Proteome of human primary chronic lymphocytic leukemia cells over four days after ex vivo B-cell receptor stimulation

Leukemic B cells from the blood of untreated chronic lymphocytic leukemia patients, all with unmutated IGHV, were stimulated in culture. The stimulus was anti-IgM F(ab')2 to engage the B-cell receptor, together with CD40 ligand, IL-4 and IL-21, which mimic T-cell help. Cells were sampled before stimulation and at intervals from 1 hour to 4 days afterwards. Some patients' cells go on to divide under these conditions and others do not, and both kinds are included, measured separately, at each time point.

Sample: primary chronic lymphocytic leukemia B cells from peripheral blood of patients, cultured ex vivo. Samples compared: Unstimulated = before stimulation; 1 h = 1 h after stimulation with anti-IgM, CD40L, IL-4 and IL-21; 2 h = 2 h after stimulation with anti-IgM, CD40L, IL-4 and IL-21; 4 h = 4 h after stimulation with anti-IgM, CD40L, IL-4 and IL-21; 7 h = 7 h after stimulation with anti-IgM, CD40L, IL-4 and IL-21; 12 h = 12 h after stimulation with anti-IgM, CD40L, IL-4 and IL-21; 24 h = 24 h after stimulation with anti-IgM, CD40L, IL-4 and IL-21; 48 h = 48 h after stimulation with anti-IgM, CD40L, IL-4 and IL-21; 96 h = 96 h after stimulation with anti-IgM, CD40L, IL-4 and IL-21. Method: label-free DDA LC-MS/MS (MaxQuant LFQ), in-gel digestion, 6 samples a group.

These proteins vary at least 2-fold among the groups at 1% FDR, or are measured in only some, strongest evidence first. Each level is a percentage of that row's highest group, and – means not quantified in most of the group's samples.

Gene,Name,Unstimulated,1 h,2 h,4 h,7 h,12 h,24 h,48 h,96 h
LY75,Lymphocyte antigen 75,2,2,2,2,9,23,52,100,89
FASN,Fatty acid synthase,5,1,3,<1,3,5,9,33,100
SLC3A2,Amino acid transporter heavy chain SLC3A2,5,5,5,11,13,16,19,67,100
STAT3,Signal transducer and activator of transcription 3,15,15,16,17,19,20,23,100,78
RIPOR2,Rho family-interacting cell polarization regulator 2,100,76,61,60,55,44,26,13,11
IGHM,Immunoglobulin heavy constant mu,35,37,33,24,21,12,8,31,100
HYOU1,Hypoxia up-regulated protein 1,26,25,24,27,30,40,56,79,100
STAT5A,Signal transducer and activator of transcription 5A,18,14,15,15,20,28,43,100,48
NCF2,Neutrophil cytosol factor 2,15,13,15,19,29,53,100,63,41
GARS1,Glycine--tRNA ligase,23,24,22,27,28,31,36,74,100
WARS1,"Tryptophan--tRNA ligase, cytoplasmic",19,19,20,21,21,28,39,77,100
AARS1,"Alanine--tRNA ligase, cytoplasmic",24,24,24,24,26,35,45,79,100
MCM6,DNA replication licensing factor MCM6,17,19,18,17,19,18,15,29,100
SYK,Tyrosine-protein kinase SYK,95,100,100,92,90,80,68,54,23
MCM7,DNA replication licensing factor MCM7,14,14,15,14,16,14,14,23,100
PTPN1,Tyrosine-protein phosphatase non-receptor type 1,25,25,24,25,25,25,32,64,100
MCM4,DNA replication licensing factor MCM4,13,13,13,12,13,12,15,19,100
NFKB2,Nuclear factor NF-kappa-B p100 subunit,30,29,26,39,43,62,87,100,75
DDX21,Nucleolar RNA helicase 2,5,7,8,7,15,12,15,90,100
HLA-A,"HLA class I histocompatibility antigen, A alpha chain",22,23,25,32,41,52,65,90,100
MCM2,DNA replication licensing factor MCM2,15,21,19,17,21,18,15,33,100
HLA-DQB1,"HLA class II histocompatibility antigen, DQ beta 1 chain",23,25,27,31,43,56,56,64,100
PLEKHA2,Pleckstrin homology domain-containing family A member 2,95,95,93,100,92,88,75,48,28
CCDC88A,Girdin,100,85,86,85,92,79,56,35,22
TCL1A,T-cell leukemia/lymphoma protein 1A,79,100,95,98,99,85,76,64,17
PCNA,Proliferating cell nuclear antigen,22,24,24,22,23,24,26,43,100
B2M,Beta-2-microglobulin,28,27,30,39,45,55,64,92,100
IRF5,Interferon regulatory factor 5,23,25,18,32,27,54,100,84,76
HLA-DRB1,"HLA class II histocompatibility antigen, DRB1 beta chain",26,28,26,31,37,48,56,64,100
CA2,Carbonic anhydrase 2,93,100,95,77,75,82,91,50,17
NAA25,"N-alpha-acetyltransferase 25, NatB auxiliary subunit",27,18,18,16,18,22,20,55,100
GRSF1,G-rich sequence factor 1,13,14,12,19,14,23,51,55,100
HLA-B,"HLA class I histocompatibility antigen, B alpha chain",23,31,34,35,44,49,53,100,95
IARS1,"Isoleucine--tRNA ligase, cytoplasmic",34,38,35,32,35,41,46,77,100
BYSL,Bystin,35,32,24,24,35,46,51,100,84
HLA-DRA,"HLA class II histocompatibility antigen, DR alpha chain",34,27,30,42,47,59,72,54,100
SMCHD1,Structural maintenance of chromosomes flexible hinge domain-containing protein 1,94,100,93,91,88,84,65,51,38
FNBP1,Formin-binding protein 1,28,31,33,39,46,58,95,100,90
EIF4G1,Eukaryotic translation initiation factor 4 gamma 1,40,34,37,45,47,59,66,81,100
TMLHE,"Trimethyllysine dioxygenase, mitochondrial",95,91,100,89,85,83,81,45,24
IRF4,Interferon regulatory factor 4,23,18,29,36,48,66,100,100,39
CD44,CD44 antigen,30,33,35,38,43,49,71,100,69
YARS1,"Tyrosine--tRNA ligase, cytoplasmic",33,33,34,36,37,42,51,77,100
FLNA,Filamin-A,100,24,22,6,8,9,66,21,20
MAT2A,S-adenosylmethionine synthase isoform type-2,33,36,36,40,50,55,60,100,77
PDIA6,Protein disulfide-isomerase A6,35,37,37,35,37,40,42,51,100
CLIP1,CAP-Gly domain-containing linker protein 1,18,18,21,20,19,20,22,63,100
EVL,Ena/VASP-like protein,91,97,97,100,98,79,69,57,33
DGKA,Diacylglycerol kinase alpha,97,93,100,94,96,83,76,59,38
DNMBP,Dynamin-binding protein,92,92,100,94,88,84,64,36,30
TRIM22,E3 ubiquitin-protein ligase TRIM22,100,93,83,77,75,69,55,47,20
RALGPS2,Ras-specific guanine nucleotide-releasing factor RalGPS2,97,100,97,97,99,92,71,53,33
ARHGAP17,Rho GTPase-activating protein 17,94,98,100,99,94,86,76,61,42
RCSD1,CapZ-interacting protein,100,55,40,51,54,53,50,41,21
GSTP1,Glutathione S-transferase P,33,35,39,34,33,36,48,61,100
HLA-DPB1,"HLA class II histocompatibility antigen, DP beta 1 chain",33,29,29,34,39,45,62,58,100
HSP90AB1,Heat shock protein HSP 90-beta,40,41,42,42,46,52,62,90,100
PABPC4,Polyadenylate-binding protein 4,23,27,31,28,37,38,45,72,100
NECAP2,Adaptin ear-binding coat-associated protein 2,31,40,37,37,33,44,75,95,100
MARS1,"Methionine--tRNA ligase, cytoplasmic",42,42,40,44,47,55,62,80,100
IMPDH2,Inosine-5'-monophosphate dehydrogenase 2,39,41,42,43,39,42,47,81,100
CARS1,"Cysteine--tRNA ligase, cytoplasmic",40,44,40,46,49,48,58,87,100
MVP,Major vault protein,41,41,43,42,40,44,55,76,100
RTN4,Reticulon-4,36,32,32,29,26,23,29,45,100
HLA-DOA,"HLA class II histocompatibility antigen, DO alpha chain",88,94,100,80,82,80,66,40,34
ALDH18A1,Delta-1-pyrroline-5-carboxylate synthase,30,27,30,30,32,35,40,66,100
APPL1,DCC-interacting protein 13-alpha,96,100,96,89,91,86,75,65,41
LTA4H,Leukotriene A-4 hydrolase,100,99,100,95,95,87,86,72,41
HDLBP,Vigilin,28,29,32,34,30,43,48,60,100
REL,Proto-oncogene c-Rel,40,39,47,59,76,91,100,72,42
HSPA5,Endoplasmic reticulum chaperone BiP,42,48,49,45,48,53,60,71,100
RPS25,Small ribosomal subunit protein eS25,16,18,12,26,21,25,18,49,100
TARS1,"Threonine--tRNA ligase 1, cytoplasmic",43,46,46,49,52,59,67,100,100
TOM1,Target of Myb1 membrane trafficking protein,34,33,37,32,47,42,55,52,100
IPO4,Importin-4,26,27,27,29,34,31,36,77,100
HSP90AB2P,Putative heat shock protein HSP 90-beta 2,26,25,33,34,31,38,60,64,100
IL16,Pro-interleukin-16,82,95,100,90,95,88,73,67,39
HSPH1,Heat shock protein 105 kDa,39,40,39,45,44,52,56,69,100
TARS2,"Threonine--tRNA ligase, mitochondrial",33,30,32,27,31,32,36,39,100
SPTBN1,"Spectrin beta chain, non-erythrocytic 1",100,63,72,4,31,49,68,28,23
RPL5,Large ribosomal subunit protein uL18,22,17,14,21,15,21,28,41,100
FDPS,Farnesyl pyrophosphate synthase,34,36,34,35,35,37,37,54,100
PALM2AKAP2,PALM2-AKAP2 fusion protein,35,32,34,31,40,44,58,90,100
RAB30,Ras-related protein Rab-30,30,35,41,42,63,80,100,73,74
HLA-DPA1,"HLA class II histocompatibility antigen, DP alpha 1 chain",32,29,28,42,38,53,63,51,100
RDH11,Retinol dehydrogenase 11,37,35,35,28,33,32,38,55,100
POR,NADPH--cytochrome P450 reductase,33,33,37,34,40,46,77,77,100
RPS18,Small ribosomal subunit protein uS13,27,30,25,33,32,33,35,60,100
NUDC,Nuclear migration protein nudC,40,43,42,46,49,54,56,82,100
TMX4,Thioredoxin-related transmembrane protein 4,100,87,87,79,79,66,76,41,33
TAGLN2,Transgelin-2,33,37,39,46,41,54,93,100,77
GRPEL1,"GrpE protein homolog 1, mitochondrial",36,43,41,43,46,40,56,79,100
PABPC1,Polyadenylate-binding protein 1,41,46,46,51,55,59,61,100,92
EEF1A1/EEF1A1P5,Elongation factor 1-alpha 1,43,48,47,45,47,51,63,96,100
HSP90B1,Endoplasmin,37,38,38,39,45,51,57,77,100
SRM,Spermidine synthase,38,36,44,32,38,46,41,73,100
XPOT,Exportin-T,31,24,25,26,22,27,42,72,100
LGALS1,Galectin-1,83,88,91,100,93,94,83,65,37
MCM3,DNA replication licensing factor MCM3,39,38,40,39,38,35,35,40,100
ATP2A2,Sarcoplasmic/endoplasmic reticulum calcium ATPase 2,39,31,28,37,38,38,44,52,100
ADD1,Alpha-adducin,100,98,88,96,94,87,71,41,26
GFPT1,Glutamine--fructose-6-phosphate aminotransferase [isomerizing] 1,29,26,28,23,31,29,37,48,100
SYNGR2,Synaptogyrin-2,30,26,26,22,24,31,42,61,100
PIK3AP1,Phosphoinositide 3-kinase adapter protein 1,89,100,82,76,71,62,52,63,32
FTH1,Ferritin heavy chain,74,80,80,100,82,67,59,41,31
PRMT1,Protein arginine N-methyltransferase 1,46,44,43,42,46,50,66,91,100
TRAP1,"Heat shock protein 75 kDa, mitochondrial",44,45,46,39,39,38,40,60,100
CSDE1,Cold shock domain-containing protein E1,42,44,40,48,55,59,69,87,100
GLO1,Lactoylglutathione lyase,89,98,96,100,100,90,83,71,45
STAP1,Signal-transducing adaptor protein 1,100,96,84,94,85,95,72,48,36
PDLIM1,PDZ and LIM domain protein 1,90,99,100,98,89,82,78,64,48
GPX1,Glutathione peroxidase 1,84,89,100,96,88,83,80,62,37
PML,Protein PML,97,100,96,99,95,92,74,65,49
ARHGAP9,Rho GTPase-activating protein 9,100,84,92,85,84,75,67,46,37
LMNB1,Lamin-B1,92,100,99,95,95,90,76,76,49
RPL9,Large ribosomal subunit protein uL6,28,41,28,40,34,32,39,72,100
SUN2,SUN domain-containing protein 2,100,83,85,83,79,72,60,45,39
PDP1,"[Pyruvate dehydrogenase [acetyl-transferring]]-phosphatase 1, mitochondrial",98,94,97,100,98,84,80,60,39
ACADVL,"Very long-chain specific acyl-CoA dehydrogenase, mitochondrial",45,45,44,41,40,43,55,70,100
LRRC59,Leucine-rich repeat-containing protein 59,52,39,39,45,46,52,55,64,100
RAB21,Ras-related protein Rab-21,56,45,51,61,60,78,96,92,100
ALDH9A1,4-trimethylaminobutyraldehyde dehydrogenase,92,99,100,90,87,83,82,69,50
NAMPT,Nicotinamide phosphoribosyltransferase,44,45,48,57,73,71,74,95,100
ADPRS,ADP-ribosylhydrolase ARH3,97,99,95,100,97,94,92,76,47
CACYBP,Calcyclin-binding protein,38,45,45,41,35,38,46,63,100
RPS13,Small ribosomal subunit protein uS15,20,27,14,28,30,24,22,55,100
PTPN6,Tyrosine-protein phosphatase non-receptor type 6,96,100,99,91,89,81,71,55,47
PTPRE,Receptor-type tyrosine-protein phosphatase epsilon,31,31,35,31,42,86,100,86,62
UBAP2L,Ubiquitin-associated protein 2-like,46,51,48,49,54,63,67,100,99
PRKCB,Protein kinase C beta type,100,92,98,93,91,84,78,63,44
GLYR1,Cytokine-like nuclear factor N-PAC,100,93,99,93,90,85,84,77,44
CANX,Calnexin,49,47,50,52,48,50,54,65,100
G3BP1,Ras GTPase-activating protein-binding protein 1,40,46,47,47,47,53,63,100,82
STRAP,Serine-threonine kinase receptor-associated protein,41,51,52,52,60,58,54,82,100
SEC23B,Protein transport protein Sec23B,44,36,39,46,43,46,52,72,100
RPS3A,Small ribosomal subunit protein eS1,26,33,29,34,35,28,29,61,100
AHSA1,Activator of 90 kDa heat shock protein ATPase homolog 1,45,47,44,51,46,54,56,80,100
LARS1,"Leucine--tRNA ligase, cytoplasmic",48,49,51,50,55,58,62,83,100
UBASH3B,Ubiquitin-associated and SH3 domain-containing protein B,100,96,90,97,74,95,71,48,34
RPS11,Small ribosomal subunit protein uS17,30,31,25,33,34,31,31,68,100
ELF1,ETS-related transcription factor Elf-1,79,87,100,98,98,84,73,60,46
CTPS1,CTP synthase 1,33,41,32,32,36,38,41,77,100
EIF4A1,Eukaryotic initiation factor 4A-I,44,46,49,45,50,55,57,97,100
PGM2,Phosphopentomutase,93,100,97,95,94,91,82,67,50
LIMD2,LIM domain-containing protein 2,87,63,62,100,84,75,80,39,36
LARP1,La-related protein 1,25,32,30,31,34,54,45,89,100
FGD3,"FYVE, RhoGEF and PH domain-containing protein 3",100,91,92,97,93,69,66,52,41
ALB,Albumin,100,81,67,88,61,53,49,28,20
LDHA,L-lactate dehydrogenase A chain,49,51,52,56,54,56,53,72,100
NOLC1,Nucleolar and coiled-body phosphoprotein 1,38,37,29,29,40,41,48,100,87
PSMB6,Proteasome subunit beta type-6,41,44,46,44,55,51,66,74,100
NUMA1,Nuclear mitotic apparatus protein 1,97,88,96,96,100,92,73,46,52
ALOX5,Polyunsaturated fatty acid 5-lipoxygenase,100,93,73,79,75,73,71,52,32
TXN,Thioredoxin,35,38,35,33,51,56,71,100,91
TMT1A,Thiol S-methyltransferase TMT1A,100,78,85,75,68,71,66,54,33
DHX30,ATP-dependent RNA helicase DHX30,41,36,38,35,34,50,61,85,100
P4HB,Protein disulfide-isomerase,51,54,55,45,53,55,52,60,100
ECPAS,Proteasome adapter and scaffold protein ECM29,48,44,42,48,52,62,61,82,100
SERPINB8,Serpin B8,92,100,94,97,98,89,75,65,46
FKBP4,Peptidyl-prolyl cis-trans isomerase FKBP4,50,48,47,51,51,56,60,86,100
RIGI,Antiviral innate immune response receptor RIG-I,100,94,92,85,89,92,91,62,42
FOXP1,Forkhead box protein P1,69,62,65,77,100,97,76,40,31
MANF,Mesencephalic astrocyte-derived neurotrophic factor,31,29,35,33,34,37,28,49,100
TBC1D10C,Carabin,82,90,100,81,87,66,66,41,44
EIF5A/EIF5AL1/EIF5A2,Eukaryotic translation initiation factor 5A-1,48,51,56,51,62,56,61,78,100
CAD,Multifunctional protein CAD,57,29,32,20,31,40,45,82,100
SEC24A,Protein transport protein Sec24A,40,34,36,44,41,51,52,72,100
NAGK,N-acetyl-D-glucosamine kinase,92,94,100,91,86,88,82,71,49
PPP1R9B,Neurabin-2,53,50,56,47,60,63,84,100,88
PSME3,Proteasome activator complex subunit 3,46,47,44,53,52,57,59,83,100
ATXN2L,Ataxin-2-like protein,48,43,45,46,56,57,65,100,100
LMNA,Prelamin-A/C,86,94,91,87,100,87,77,72,49
ACAT2,"Acetyl-CoA acetyltransferase, cytosolic",34,36,38,37,38,36,36,38,100
NACA,Nascent polypeptide-associated complex subunit alpha,46,53,53,41,47,50,66,97,100
ACSL1,Long-chain-fatty-acid--CoA ligase 1,52,53,48,52,53,53,56,87,100
GMPPA,Mannose-1-phosphate guanylyltransferase regulatory subunit alpha,48,50,55,53,55,60,56,65,100
PYCARD,Apoptosis-associated speck-like protein containing a CARD,99,95,100,97,91,97,78,56,43
SNX9,Sorting nexin-9,69,71,67,84,98,100,100,77,47
CORO1B,Coronin-1B,92,98,92,93,100,85,81,72,48
CTSD,Cathepsin D,47,44,47,45,43,49,49,60,100
FERMT3,Fermitin family homolog 3,48,48,40,37,44,37,45,55,100
DNAJC7,DnaJ homolog subfamily C member 7,37,45,34,38,46,53,53,74,100
ISG20,Interferon-stimulated gene 20 kDa protein,90,91,100,88,93,78,73,50,37
EIF6,Eukaryotic translation initiation factor 6,49,51,57,55,46,56,68,79,100
SRPRB,Signal recognition particle receptor subunit beta,43,55,46,38,37,55,50,73,100
DDX47,Probable ATP-dependent RNA helicase DDX47,33,40,25,31,46,46,45,96,100
SNX8,Sorting nexin-8,48,46,46,67,80,93,100,91,91
MCM5,DNA replication licensing factor MCM5,42,39,40,35,39,34,36,47,100
CTSS,Cathepsin S,72,68,67,59,66,59,59,35,100
YBX3,Y-box-binding protein 3,37,44,39,42,54,52,50,100,66
GABARAPL2,Gamma-aminobutyric acid receptor-associated protein-like 2,39,36,37,41,48,39,35,42,100
ETV6,Transcription factor ETV6,35,39,31,37,45,69,98,100,50
LHPP,Phospholysine phosphohistidine inorganic pyrophosphate phosphatase,95,100,92,93,80,82,83,63,41
ADH5,Alcohol dehydrogenase class-3,100,87,88,90,82,80,83,64,50
GM2A,Ganglioside GM2 activator,36,30,33,33,37,30,25,26,100
BIN2,Bridging integrator 2,87,80,83,100,94,84,83,70,42
ABHD14B,Putative protein-lysine deacylase ABHD14B,84,84,100,82,81,77,78,66,50
ALDH6A1,"Methylmalonate-semialdehyde/malonate-semialdehyde dehydrogenase [acylating], mitochondrial",92,100,97,89,90,77,80,63,49
ACSF2,"Medium-chain acyl-CoA ligase ACSF2, mitochondrial",100,93,92,90,89,89,75,56,42
CAPRIN1,Caprin-1,44,40,49,48,53,62,60,100,96
SRPRA,Signal recognition particle receptor subunit alpha,48,37,41,34,41,59,47,61,100
PAICS,Bifunctional phosphoribosylaminoimidazole carboxylase/phosphoribosylaminoimidazole succinocarboxamide synthetase,47,47,45,51,50,50,52,74,100
PARP9,Protein mono-ADP-ribosyltransferase PARP9,39,35,35,31,37,36,35,80,100
MS4A1,B-lymphocyte antigen CD20,42,29,33,38,40,43,71,75,100
ALDH3A2,Aldehyde dehydrogenase family 3 member A2,100,98,98,92,86,82,72,59,44
ARHGEF6,Rho guanine nucleotide exchange factor 6,93,74,81,100,85,84,75,52,44
LYN,Tyrosine-protein kinase Lyn,95,94,96,100,89,84,81,88,47
RPS4X,"Small ribosomal subunit protein eS4, X isoform",27,33,25,31,32,31,29,73,100
GCLC,Glutamate--cysteine ligase catalytic subunit,100,93,92,80,85,85,82,59,46
DOCK10,Dedicator of cytokinesis protein 10,71,43,43,45,52,65,96,95,100
ACO1,Cytoplasmic aconitate hydratase,95,98,100,85,82,92,89,49,39
YTHDF2,YTH domain-containing family protein 2,44,43,46,48,57,56,60,100,77
APOBEC3G,DNA dC->dU-editing enzyme APOBEC-3G,100,86,86,95,84,80,82,65,46
CAPN2,Calpain-2 catalytic subunit,94,95,97,100,82,93,86,65,44
APEX1,DNA repair nuclease/redox regulator APEX1,96,87,81,100,92,95,85,70,48
SLIRP,"SRA stem-loop-interacting RNA-binding protein, mitochondrial",48,57,52,55,55,55,57,81,100
NOL6,Nucleolar protein 6,47,43,36,50,45,51,59,98,100
MPI,Mannose-6-phosphate isomerase,100,90,95,84,87,68,80,63,44
ELOB,Elongin-B,46,53,51,42,48,46,52,76,100
THYN1,Thymocyte nuclear protein 1,79,89,82,100,88,94,79,60,38
EMG1,Ribosomal RNA small subunit methyltransferase NEP1,53,54,50,52,53,55,68,95,100
PPA1,Inorganic pyrophosphatase,49,52,50,51,50,55,57,84,100
KDM4B,Lysine-specific demethylase 4B,76,71,89,98,100,81,82,50,46
CISD1,CDGSH iron-sulfur domain-containing protein 1,82,66,68,100,82,75,70,38,36
SCP2,Sterol carrier protein 2,47,54,51,57,68,64,53,79,100
NAT10,RNA cytidine acetyltransferase,61,44,30,38,45,47,55,74,100
OSBPL10,Oxysterol-binding protein-related protein 10,100,94,85,90,100,89,61,57,34
BOP1,Ribosome biogenesis protein BOP1,46,47,42,56,42,54,52,100,93
SDCBP,Syntenin-1,78,90,90,100,86,82,69,41,75
UBLCP1,Ubiquitin-like domain-containing CTD phosphatase 1,91,82,86,100,87,90,82,69,49
C11orf54,Ester hydrolase C11orf54,87,83,87,100,79,84,90,69,46
TUBA1B,Tubulin alpha-1B chain,50,60,63,56,53,51,54,68,100
TSTD1,Thiosulfate:glutathione sulfurtransferase,93,100,91,75,88,72,75,70,43
RPS2,Small ribosomal subunit protein uS5,30,38,28,36,41,46,31,81,100
RPLP2,Large ribosomal subunit protein P2,48,63,67,51,63,57,60,81,100
GFM1,"Elongation factor G, mitochondrial",50,51,52,53,51,55,63,84,100
BCKDHB,"2-oxoisovalerate dehydrogenase subunit beta, mitochondrial",91,68,72,100,68,78,89,59,42
CD74,HLA class II histocompatibility antigen gamma chain,79,75,70,61,49,42,54,67,100
EIF1,Eukaryotic translation initiation factor 1,50,44,57,81,81,97,100,70,65
NUDT3,Diphosphoinositol polyphosphate phosphohydrolase 1,91,100,96,91,92,88,89,69,49
CKAP5,Cytoskeleton-associated protein 5,61,42,56,48,40,52,63,49,100
HVCN1,Voltage-gated hydrogen channel 1,100,81,75,73,72,66,61,50,44
MTA2,Metastasis-associated protein MTA2,49,46,31,36,50,41,50,66,100
TOLLIP,Toll-interacting protein,61,52,45,46,47,48,61,65,100
SAMD9,Sterile alpha motif domain-containing protein 9,100,85,79,81,72,91,80,48,45
NT5C,"5'(3')-deoxyribonucleotidase, cytosolic type",78,72,76,100,79,73,82,64,45
G3BP2,Ras GTPase-activating protein-binding protein 2,47,52,57,69,65,78,74,87,100
ELOC,Elongin-C,37,55,54,55,58,43,48,72,100
HAT1,Histone acetyltransferase type B catalytic subunit,47,42,48,43,53,52,49,59,100
IFI35,Interferon-induced 35 kDa protein,50,38,51,42,37,38,57,61,100
MSH6,DNA mismatch repair protein Msh6,55,46,51,44,49,51,44,64,100
RCL1,RNA 3'-terminal phosphate cyclase-like protein,48,59,65,50,60,60,64,94,100
TRAF3IP3,TRAF3-interacting JNK-activating modulator,84,100,96,90,96,77,72,63,48
AIDA,"Axin interactor, dorsalization-associated protein",91,90,100,87,80,92,76,64,36
PAX5,Paired box protein Pax-5,90,98,92,87,91,96,100,95,47
CRIP1,Cysteine-rich protein 1,68,69,59,100,87,64,95,60,31
ATP2A3,Sarcoplasmic/endoplasmic reticulum calcium ATPase 3,100,96,96,84,84,83,73,69,50
DAP3,Small ribosomal subunit protein mS29,49,46,41,51,47,45,69,67,100
HPCAL1/HPCA,Hippocalcin-like protein 1,98,94,94,79,100,92,82,58,42
SCAMP3,Secretory carrier-associated membrane protein 3,51,51,54,47,49,52,57,88,100
LANCL1,Glutathione S-transferase LANCL1,100,85,80,87,80,80,78,69,47
ARHGDIB,Rho GDP-dissociation inhibitor 2,90,87,91,100,99,96,80,59,45
NIPSNAP3A,Protein NipSnap homolog 3A,86,89,90,97,100,90,83,73,48
STAT2,Signal transducer and activator of transcription 2,81,58,50,36,42,39,35,48,100
CALM1,Calmodulin,73,85,100,51,48,49,73,83,69
MAP2K1,Dual specificity mitogen-activated protein kinase kinase 1,46,66,60,62,52,54,67,100,93
IRAG2,"Inositol 1,4,5-triphosphate receptor associated 2",100,92,89,99,93,88,67,48,74
GMFG,Glia maturation factor gamma,78,100,98,83,83,83,74,68,48
TBRG4,FAST kinase domain-containing protein 4,51,46,44,50,47,52,62,66,100
UBXN4,UBX domain-containing protein 4,42,57,59,56,59,63,66,85,100
MRPS2,Small ribosomal subunit protein uS2m,48,46,48,38,43,48,54,79,100
ARHGEF18,Rho guanine nucleotide exchange factor 18,87,100,87,95,76,80,72,50,39
RRP9,U3 small nucleolar RNA-interacting protein 2,55,52,47,69,53,52,68,100,90
TLN1,Talin-1,100,72,78,29,66,79,98,71,97
TAP1,Antigen peptide transporter 1,50,38,39,36,38,42,53,62,100
RGS10,Regulator of G-protein signaling 10,100,82,97,93,99,99,95,64,46
TPM4,Tropomyosin alpha-4 chain,71,71,74,48,55,57,67,70,100
MORC3,MORC family CW-type zinc finger protein 3,100,93,84,89,86,95,93,62,45
CDK2,Cyclin-dependent kinase 2,46,41,45,57,48,51,46,55,100
CNOT1,CCR4-NOT transcription complex subunit 1,63,38,36,33,28,45,59,53,100
CHMP1B,Charged multivesicular body protein 1b,69,100,75,100,80,99,82,51,34
DDAH2,Putative hydrolase DDAH2,88,94,100,83,86,98,72,58,43
POLR2A,DNA-directed RNA polymerase II subunit RPB1,100,41,61,47,43,61,86,54,75
ARFGAP2,ADP-ribosylation factor GTPase-activating protein 2,51,58,54,43,51,58,70,68,100
PCIF1,mRNA (2'-O-methyladenosine-N(6)-)-methyltransferase,74,83,73,100,99,88,73,45,39
SBDS,Ribosome maturation protein SBDS,43,64,76,82,60,73,69,85,100
PNP,Purine nucleoside phosphorylase,55,55,53,52,57,51,48,60,100
TYMP,Thymidine phosphorylase,42,45,49,43,43,56,68,100,69
STMN1,Stathmin,57,52,52,47,56,56,58,44,100
EIF2B1,Translation initiation factor eIF2B subunit alpha,61,57,56,45,41,49,59,80,100
UBE2I,SUMO-conjugating enzyme UBC9,75,76,81,100,87,78,90,62,47
PGAM5,"Serine/threonine-protein phosphatase PGAM5, mitochondrial",59,47,61,57,67,63,58,70,100
KYNU,Kynureninase,62,43,53,51,47,72,95,83,100
LGALS9,Galectin-9,100,94,86,81,82,78,73,74,45
MAP4K1,Mitogen-activated protein kinase kinase kinase kinase 1,100,85,68,60,76,58,48,37,29
LSM6,U6 snRNA-associated Sm-like protein LSm6,82,92,84,86,100,74,67,83,49
GCN1,Stalled ribosome sensor GCN1,48,26,31,22,25,34,36,42,100
EIF2B4,Translation initiation factor eIF2B subunit delta,54,50,58,51,50,54,53,92,100
PEA15,Astrocytic phosphoprotein PEA-15,46,36,38,41,56,65,92,73,100
HLA-DMB,"HLA class II histocompatibility antigen, DM beta chain",100,83,87,97,94,90,77,48,70
RPS5,Small ribosomal subunit protein uS7,70,48,42,56,60,54,77,76,100
DYNLL2,"Dynein light chain 2, cytoplasmic",100,87,91,82,85,78,89,77,49
TPR,Nucleoprotein TPR,100,71,63,53,54,75,69,30,56
KPNA6,Importin subunit alpha-7,48,47,44,61,60,64,98,94,100
MPG,DNA-3-methyladenine glycosylase,95,100,90,76,76,68,60,55,47
RPL23,Large ribosomal subunit protein uL14,59,47,34,56,59,71,63,84,100
KIF2A,Kinesin-like protein KIF2A,57,62,56,49,50,52,60,89,100
MRPL39,Large ribosomal subunit protein mL39,57,63,57,57,49,50,63,65,100
GEMIN5,Gem-associated protein 5,53,51,52,48,57,72,59,100,88
AGPAT5,1-acyl-sn-glycerol-3-phosphate acyltransferase epsilon,100,75,77,76,78,79,88,52,44
DEK,Protein DEK,96,81,81,100,90,71,67,59,48
TNFAIP8,Tumor necrosis factor alpha-induced protein 8,75,61,74,100,91,97,88,41,65
RPL22,Large ribosomal subunit protein eL22,45,50,50,55,51,44,54,79,100
SNRPD1,Small nuclear ribonucleoprotein Sm D1,38,57,38,48,50,39,42,75,100
APAF1,Apoptotic protease-activating factor 1,92,83,83,97,94,100,78,57,44
BTLA,B- and T-lymphocyte attenuator,100,100,91,85,80,83,80,69,47
HMGB1/HMGB1P1,High mobility group protein B1,92,68,73,100,92,78,52,58,36
SLAMF6,SLAM family member 6,52,45,51,56,50,56,65,62,100
SDR39U1,Epimerase family protein SDR39U1,77,81,89,79,100,85,73,64,47
SLC25A5,ADP/ATP translocase 2,53,66,58,49,46,44,44,69,100
RPS17,Small ribosomal subunit protein eS17,50,47,50,59,64,48,63,88,100
PTCD3,Small ribosomal subunit protein mS39,62,57,49,62,56,55,68,66,100
CYLD,Ubiquitin carboxyl-terminal hydrolase CYLD,46,39,34,44,53,79,100,67,65
RFC4,Replication factor C subunit 4,59,68,64,61,60,55,46,67,100
TXNRD2,"Thioredoxin reductase 2, mitochondrial",100,83,98,92,81,81,85,50,54
AARS2,"Alanine--tRNA ligase, mitochondrial",48,55,57,50,58,42,58,72,100
IFI16,Gamma-interferon-inducible protein 16,94,100,82,82,85,78,61,67,45
WDR81,WD repeat-containing protein 81,100,84,80,77,71,70,69,47,42
KPNA4,Importin subunit alpha-3,66,57,50,73,74,91,100,84,81
HMGB2,High mobility group protein B2,73,57,61,100,85,62,50,60,45
POTEE/POTEI/POTEF,POTE ankyrin domain family member E,95,53,67,77,69,100,70,46,69
PTRHD1,Putative peptidyl-tRNA hydrolase PTRHD1,74,67,62,81,76,66,100,54,50
RPS16,Small ribosomal subunit protein uS9,54,67,48,53,53,51,47,97,100
SAMHD1,Deoxynucleoside triphosphate triphosphohydrolase SAMHD1,99,93,93,100,87,87,77,62,49

The DNA replication licensing factors MCM2, MCM4, MCM6 and MCM7 and the clamp PCNA stay flat through 24 h, begin to rise at 48 h and peak at 96 h. They are accompanied by late rises in aminoacyl-tRNA synthetases, the amino acid transporter subunit SLC3A2 and fatty acid synthase, as cells prepare to grow and replicate DNA. STAT3, STAT5A and NF-kappa-B p100 peak at 48 h, consistent with cytokine and CD40 signalling. In contrast, BCR-pathway components SYK and PKC-beta and the CLL-associated oncoprotein TCL1A decline over the course.